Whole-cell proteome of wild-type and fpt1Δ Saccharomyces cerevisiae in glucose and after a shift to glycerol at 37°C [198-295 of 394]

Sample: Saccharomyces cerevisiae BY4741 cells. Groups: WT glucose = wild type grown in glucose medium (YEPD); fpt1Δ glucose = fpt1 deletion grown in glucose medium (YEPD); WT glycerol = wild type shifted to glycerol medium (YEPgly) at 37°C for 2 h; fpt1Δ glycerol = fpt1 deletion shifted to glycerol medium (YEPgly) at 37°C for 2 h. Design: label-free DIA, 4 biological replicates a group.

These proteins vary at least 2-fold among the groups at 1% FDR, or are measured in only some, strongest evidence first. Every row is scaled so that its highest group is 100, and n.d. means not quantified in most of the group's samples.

• RNY1, Ribonuclease T2-like [Q02933] — WT glucose = 39, fpt1Δ glucose = 41, WT glycerol = 100, fpt1Δ glycerol = 90
• GLG1, Glycogenin-1 [P36143] — WT glucose = 35, fpt1Δ glucose = 31, WT glycerol = 100, fpt1Δ glycerol = 100
• BUL2, Ubiquitin ligase-binding protein BUL2 [Q03758] — WT glucose = 100, fpt1Δ glucose = 96, WT glycerol = 44, fpt1Δ glycerol = 44
• YJL045W/SDH1, Succinate dehydrogenase [ubiquinone] flavoprotein subunit 2, mitochondrial [P47052] — WT glucose = 42, fpt1Δ glucose = 32, WT glycerol = 100, fpt1Δ glycerol = 88
• TPN1, Vitamin B6 transporter TPN1 [P53099] — WT glucose = 100, fpt1Δ glucose = 73, WT glycerol = 26, fpt1Δ glycerol = 16
• YNG2, Chromatin modification-related protein YNG2 [P38806] — WT glucose = 100, fpt1Δ glucose = 95, WT glycerol = 31, fpt1Δ glycerol = 31
• OM14, Mitochondrial outer membrane protein OM14 [P38325] — WT glucose = 37, fpt1Δ glucose = 40, WT glycerol = 91, fpt1Δ glycerol = 100
• SMF1, Manganese transporter SMF1 [P38925] — WT glucose = 100, fpt1Δ glucose = 73, WT glycerol = 31, fpt1Δ glycerol = 47
• YGR250C, Uncharacterized RNA-binding protein YGR250C [P53316] — WT glucose = 44, fpt1Δ glucose = 45, WT glycerol = 100, fpt1Δ glycerol = 96
• TOS7, Uncharacterized membrane protein TOS7 [Q08157] — WT glucose = 100, fpt1Δ glucose = 99, WT glycerol = 38, fpt1Δ glycerol = 38
• SDH1, Succinate dehydrogenase [ubiquinone] flavoprotein subunit, mitochondrial [Q00711] — WT glucose = 40, fpt1Δ glucose = 33, WT glycerol = 100, fpt1Δ glycerol = 82
• GCV1, Aminomethyltransferase, mitochondrial [P48015] — WT glucose = 50, fpt1Δ glucose = 48, WT glycerol = 100, fpt1Δ glycerol = 87
• UGA2, Succinate-semialdehyde dehydrogenase [NADP(+)] [P38067] — WT glucose = 47, fpt1Δ glucose = 49, WT glycerol = 100, fpt1Δ glycerol = 99
• CPR2, Peptidyl-prolyl cis-trans isomerase B [P23285] — WT glucose = 98, fpt1Δ glucose = 100, WT glycerol = 40, fpt1Δ glycerol = 28
• ATG34, Autophagy-related protein 34 [Q12292] — WT glucose = 26, fpt1Δ glucose = 31, WT glycerol = 98, fpt1Δ glycerol = 100
• PFK26, 6-phosphofructo-2-kinase 1 [P40433] — WT glucose = 38, fpt1Δ glucose = 44, WT glycerol = 100, fpt1Δ glycerol = 92
• POM33, Pore membrane protein of 33 kDa [Q12164] — WT glucose = 35, fpt1Δ glucose = 42, WT glycerol = 100, fpt1Δ glycerol = 94
• INH1, F(1)-ATPase inhibitor IF(1), mitochondrial [P01097] — WT glucose = 36, fpt1Δ glucose = 31, WT glycerol = 100, fpt1Δ glycerol = 85
• GZF3, Protein GZF3 [P42944] — WT glucose = 100, fpt1Δ glucose = 100, WT glycerol = 40, fpt1Δ glycerol = 45
• YDR461C-A, Uncharacterized protein YDR461C-A [Q2V2P7] — WT glucose = 34, fpt1Δ glucose = 39, WT glycerol = 100, fpt1Δ glycerol = 79
• LYP1, Lysine-specific permease [P32487] — WT glucose = 74, fpt1Δ glucose = 100, WT glycerol = 27, fpt1Δ glycerol = 32
• CPA1, Carbamoyl phosphate synthase arginine-specific small chain [P07258] — WT glucose = 100, fpt1Δ glucose = 99, WT glycerol = 42, fpt1Δ glycerol = 46
• WSC2, Cell wall integrity and stress response component 2 [P53832] — WT glucose = 100, fpt1Δ glucose = 85, WT glycerol = 45, fpt1Δ glycerol = 26
• PNO1, Pre-rRNA-processing protein PNO1 [Q99216] — WT glucose = 100, fpt1Δ glucose = 92, WT glycerol = 48, fpt1Δ glycerol = 48
• GSY1, Glycogen [starch] synthase isoform 1 [P23337] — WT glucose = 42, fpt1Δ glucose = 48, WT glycerol = 100, fpt1Δ glycerol = 93
• CHO1, CDP-diacylglycerol--serine O-phosphatidyltransferase [P08456] — WT glucose = 41, fpt1Δ glucose = 40, WT glycerol = 100, fpt1Δ glycerol = 97
• FDO1, Protein FDO1 [P40214] — WT glucose = 98, fpt1Δ glucose = 100, WT glycerol = 42, fpt1Δ glycerol = 43
• YMR090W, UPF0659 protein YMR090W [Q04304] — WT glucose = 40, fpt1Δ glucose = 40, WT glycerol = 100, fpt1Δ glycerol = 96
• GIS1, Transcriptional activator/repressor GIS1 [Q03833] — WT glucose = 45, fpt1Δ glucose = 47, WT glycerol = 100, fpt1Δ glycerol = 97
• COX7, Cytochrome c oxidase subunit 7, mitochondrial [P10174] — WT glucose = 25, fpt1Δ glucose = 28, WT glycerol = 100, fpt1Δ glycerol = 77
• GPA2, Guanine nucleotide-binding protein alpha-2 subunit [P10823] — WT glucose = 46, fpt1Δ glucose = 50, WT glycerol = 96, fpt1Δ glycerol = 100
• SSE2, Heat shock protein homolog SSE2 [P32590] — WT glucose = 46, fpt1Δ glucose = 47, WT glycerol = 100, fpt1Δ glycerol = 97
• PRX1, Peroxiredoxin PRX1, mitochondrial [P34227] — WT glucose = 45, fpt1Δ glucose = 43, WT glycerol = 100, fpt1Δ glycerol = 84
• HNM1, Choline transporter [P19807] — WT glucose = 83, fpt1Δ glucose = 100, WT glycerol = 34, fpt1Δ glycerol = 29
• USV1, Nutrient and stress factor 1 [Q12132] — WT glucose = n.d., fpt1Δ glucose = 20, WT glycerol = 100, fpt1Δ glycerol = 92
• APE1, Vacuolar aminopeptidase 1 [P14904] — WT glucose = 54, fpt1Δ glucose = 50, WT glycerol = 100, fpt1Δ glycerol = 99
• PRB1, Cerevisin [P09232] — WT glucose = 47, fpt1Δ glucose = 44, WT glycerol = 100, fpt1Δ glycerol = 90
• RAD51, DNA repair protein RAD51 [P25454] — WT glucose = 100, fpt1Δ glucose = 93, WT glycerol = 45, fpt1Δ glycerol = 45
• TDA10, Probable ATP-dependent kinase TDA10 [P42938] — WT glucose = 46, fpt1Δ glucose = 43, WT glycerol = 100, fpt1Δ glycerol = 97
• HBN1, Putative nitroreductase HBN1 [Q96VH4] — WT glucose = 40, fpt1Δ glucose = 40, WT glycerol = 100, fpt1Δ glycerol = 93
• ERG3, Delta(7)-sterol 5(6)-desaturase ERG3 [P32353] — WT glucose = 98, fpt1Δ glucose = 100, WT glycerol = 48, fpt1Δ glycerol = 44
• COX15, Heme A synthase COX15 [P40086] — WT glucose = 49, fpt1Δ glucose = 43, WT glycerol = 99, fpt1Δ glycerol = 100
• RLP7, Ribosome biogenesis protein RLP7 [P40693] — WT glucose = 100, fpt1Δ glucose = 97, WT glycerol = 48, fpt1Δ glycerol = 47
• GAD1, Glutamate decarboxylase [Q04792] — WT glucose = 42, fpt1Δ glucose = 39, WT glycerol = 100, fpt1Δ glycerol = 93
• BRF1, Transcription factor IIIB 70 kDa subunit [P29056] — WT glucose = 100, fpt1Δ glucose = 97, WT glycerol = 46, fpt1Δ glycerol = 50
• YET1, Endoplasmic reticulum transmembrane protein 1 [P35723] — WT glucose = 46, fpt1Δ glucose = 50, WT glycerol = 100, fpt1Δ glycerol = 98
• RNH70, RNA exonuclease 1 [P53331] — WT glucose = 100, fpt1Δ glucose = 97, WT glycerol = 47, fpt1Δ glycerol = 43
• TIS11, mRNA decay factor CTH2 [P47977] — WT glucose = 24, fpt1Δ glucose = 44, WT glycerol = 92, fpt1Δ glycerol = 100
• TY1B-NL1, Transposon Ty1-NL1 Gag-Pol polyprotein [Q12112] — WT glucose = 100, fpt1Δ glucose = 71, WT glycerol = 36, fpt1Δ glycerol = 32
• AHC2, ADA histone acetyltransferase complex component 2 [P25649] — WT glucose = 100, fpt1Δ glucose = 81, WT glycerol = 26, fpt1Δ glycerol = 27
• ELO2, Fatty acid elongase 2 [P25358] — WT glucose = 100, fpt1Δ glucose = 92, WT glycerol = 39, fpt1Δ glycerol = 38
• YPL229W, Uncharacterized protein YPL229W [Q99395] — WT glucose = 40, fpt1Δ glucose = 42, WT glycerol = 100, fpt1Δ glycerol = 99
• GRX2, Glutaredoxin-2 [P17695] — WT glucose = 48, fpt1Δ glucose = 47, WT glycerol = 100, fpt1Δ glycerol = 93
• NNR2, ATP-dependent (S)-NAD(P)H-hydrate dehydratase [P36059] — WT glucose = 45, fpt1Δ glucose = 45, WT glycerol = 100, fpt1Δ glycerol = 98
• BAP2, Leu/Val/Ile amino-acid permease [P38084] — WT glucose = 94, fpt1Δ glucose = 100, WT glycerol = 51, fpt1Δ glycerol = 46
• ATH1, Periplasmic acid trehalase ATH1 [P48016] — WT glucose = 13, fpt1Δ glucose = 84, WT glycerol = 100, fpt1Δ glycerol = 94
• DOG2, 2-deoxyglucose-6-phosphate phosphatase 2 [P38773] — WT glucose = 42, fpt1Δ glucose = 44, WT glycerol = 100, fpt1Δ glycerol = 92
• UGA1, 4-aminobutyrate aminotransferase [P17649] — WT glucose = 50, fpt1Δ glucose = 56, WT glycerol = 100, fpt1Δ glycerol = 100
• CPP1, Lipid-anchored plasma membrane protein CPP1 [P38216] — WT glucose = 40, fpt1Δ glucose = 53, WT glycerol = 100, fpt1Δ glycerol = 98
• RIM101, pH-response transcription factor pacC/RIM101 [P33400] — WT glucose = 100, fpt1Δ glucose = 96, WT glycerol = 43, fpt1Δ glycerol = 38
• YAK1, Dual specificity protein kinase YAK1 [P14680] — WT glucose = 49, fpt1Δ glucose = 45, WT glycerol = 100, fpt1Δ glycerol = 97
• ESBP6, Uncharacterized transporter ESBP6 [P53918] — WT glucose = 47, fpt1Δ glucose = 40, WT glycerol = 100, fpt1Δ glycerol = 86
• CBP4, Assembly factor CBP4 [P37267] — WT glucose = 46, fpt1Δ glucose = 41, WT glycerol = 100, fpt1Δ glycerol = 87
• TGL4, Triacylglycerol lipase 4 [P36165] — WT glucose = 46, fpt1Δ glucose = 49, WT glycerol = 100, fpt1Δ glycerol = 99
• MCD1, Sister chromatid cohesion protein 1 [Q12158] — WT glucose = 100, fpt1Δ glucose = 89, WT glycerol = 52, fpt1Δ glycerol = 50
• SCW10, Probable family 17 glucosidase SCW10 [Q04951] — WT glucose = 100, fpt1Δ glucose = 93, WT glycerol = 49, fpt1Δ glycerol = 48
• YKL091C, CRAL-TRIO domain-containing protein YKL091C [P33324] — WT glucose = 30, fpt1Δ glucose = 31, WT glycerol = 100, fpt1Δ glycerol = 93
• SDH4, Succinate dehydrogenase [ubiquinone] cytochrome b small subunit, mitochondrial [P37298] — WT glucose = 31, fpt1Δ glucose = 40, WT glycerol = 100, fpt1Δ glycerol = 90
• HOT1, High-osmolarity-induced transcription protein 1 [Q03213] — WT glucose = 100, fpt1Δ glucose = 85, WT glycerol = 41, fpt1Δ glycerol = 49
• ALK1, Serine/threonine-protein kinase Haspin homolog ALK1 [P43633] — WT glucose = 100, fpt1Δ glucose = 95, WT glycerol = 48, fpt1Δ glycerol = 45
• GIS3, Protein GIS3 [Q12418] — WT glucose = 100, fpt1Δ glucose = 80, WT glycerol = 47, fpt1Δ glycerol = 34
• GYP7, GTPase-activating protein GYP7 [P48365] — WT glucose = 44, fpt1Δ glucose = 56, WT glycerol = 97, fpt1Δ glycerol = 100
• GLY1, Low specificity L-threonine aldolase [P37303] — WT glucose = 100, fpt1Δ glucose = 93, WT glycerol = 48, fpt1Δ glycerol = 51
• MAL32/MAL12, Alpha-glucosidase MAL32 [P38158] — WT glucose = 30, fpt1Δ glucose = 25, WT glycerol = 97, fpt1Δ glycerol = 100
• VHS1, Serine/threonine-protein kinase VHS1 [Q03785] — WT glucose = 30, fpt1Δ glucose = 36, WT glycerol = 100, fpt1Δ glycerol = 98
• YKL100C, Probable intramembrane protease YKL100C [P34248] — WT glucose = 43, fpt1Δ glucose = 44, WT glycerol = 96, fpt1Δ glycerol = 100
• GID7, GID complex subunit 7 [P25569] — WT glucose = 39, fpt1Δ glucose = 32, WT glycerol = 100, fpt1Δ glycerol = 95
• GIC1, GTPase-interacting component 1 [P38785] — WT glucose = 100, fpt1Δ glucose = 96, WT glycerol = 19, fpt1Δ glycerol = 26
• SPP41, Protein SPP41 [P38904] — WT glucose = 100, fpt1Δ glucose = 96, WT glycerol = 50, fpt1Δ glycerol = 51
• RME1, Zinc finger protein RME1 [P32338] — WT glucose = 99, fpt1Δ glucose = 100, WT glycerol = 47, fpt1Δ glycerol = 43
• NYV1, Vacuolar v-SNARE NYV1 [Q12255] — WT glucose = 49, fpt1Δ glucose = 53, WT glycerol = 100, fpt1Δ glycerol = 93
• SDH8, Succinate dehydrogenase assembly factor 4, mitochondrial [P38345] — WT glucose = 45, fpt1Δ glucose = 49, WT glycerol = 100, fpt1Δ glycerol = 90
• CHK1, Serine/threonine-protein kinase CHK1 [P38147] — WT glucose = 100, fpt1Δ glucose = 82, WT glycerol = 19, fpt1Δ glycerol = 43
• YAP5, AP-1-like transcription factor YAP5 [P40574] — WT glucose = 82, fpt1Δ glucose = 100, WT glycerol = 27, fpt1Δ glycerol = 41
• HAP1, Heme-responsive zinc finger transcription factor HAP1 [P0CE41] — WT glucose = 100, fpt1Δ glucose = 96, WT glycerol = 48, fpt1Δ glycerol = 48
• MKK1, MAP kinase kinase MKK1/SSP32 [P32490] — WT glucose = 100, fpt1Δ glucose = 91, WT glycerol = 34, fpt1Δ glycerol = 33
• MET30, F-box protein MET30 [P39014] — WT glucose = 100, fpt1Δ glucose = 93, WT glycerol = 49, fpt1Δ glycerol = 46
• HSP31, Glutathione-independent glyoxalase HSP31 [Q04432] — WT glucose = 48, fpt1Δ glucose = 43, WT glycerol = 100, fpt1Δ glycerol = 94
• BTN2, Protein BTN2 [P53286] — WT glucose = 29, fpt1Δ glucose = 24, WT glycerol = 97, fpt1Δ glycerol = 100
• TY4B-H, Transposon Ty4-H Gag-Pol polyprotein [P0C2J7] — WT glucose = 33, fpt1Δ glucose = 34, WT glycerol = 99, fpt1Δ glycerol = 100
• RTC4, Restriction of telomere capping protein 4 [P53850] — WT glucose = 100, fpt1Δ glucose = 89, WT glycerol = 46, fpt1Δ glycerol = 33
• YBR056W, Uncharacterized glycosyl hydrolase YBR056W [P38081] — WT glucose = 49, fpt1Δ glucose = 54, WT glycerol = 95, fpt1Δ glycerol = 100
• YBR242W, 5'-deoxynucleotidase YBR242W [P38331] — WT glucose = 100, fpt1Δ glucose = 89, WT glycerol = 46, fpt1Δ glycerol = 40
• YGR201C, Putative elongation factor 1 gamma homolog [P42936] — WT glucose = 38, fpt1Δ glucose = 37, WT glycerol = 100, fpt1Δ glycerol = 71
• TKL2, Transketolase 2 [P33315] — WT glucose = 34, fpt1Δ glucose = 28, WT glycerol = 89, fpt1Δ glycerol = 100
• PER33, Pore and endoplasmic reticulum protein of 33 kDa [Q12144] — WT glucose = 49, fpt1Δ glucose = 46, WT glycerol = 100, fpt1Δ glycerol = 93
• SRS2, ATP-dependent DNA helicase SRS2 [P12954] — WT glucose = 85, fpt1Δ glucose = 100, WT glycerol = 42, fpt1Δ glycerol = 34
• QCR6, Cytochrome b-c1 complex subunit 6, mitochondrial [P00127] — WT glucose = 46, fpt1Δ glucose = 39, WT glycerol = 100, fpt1Δ glycerol = 79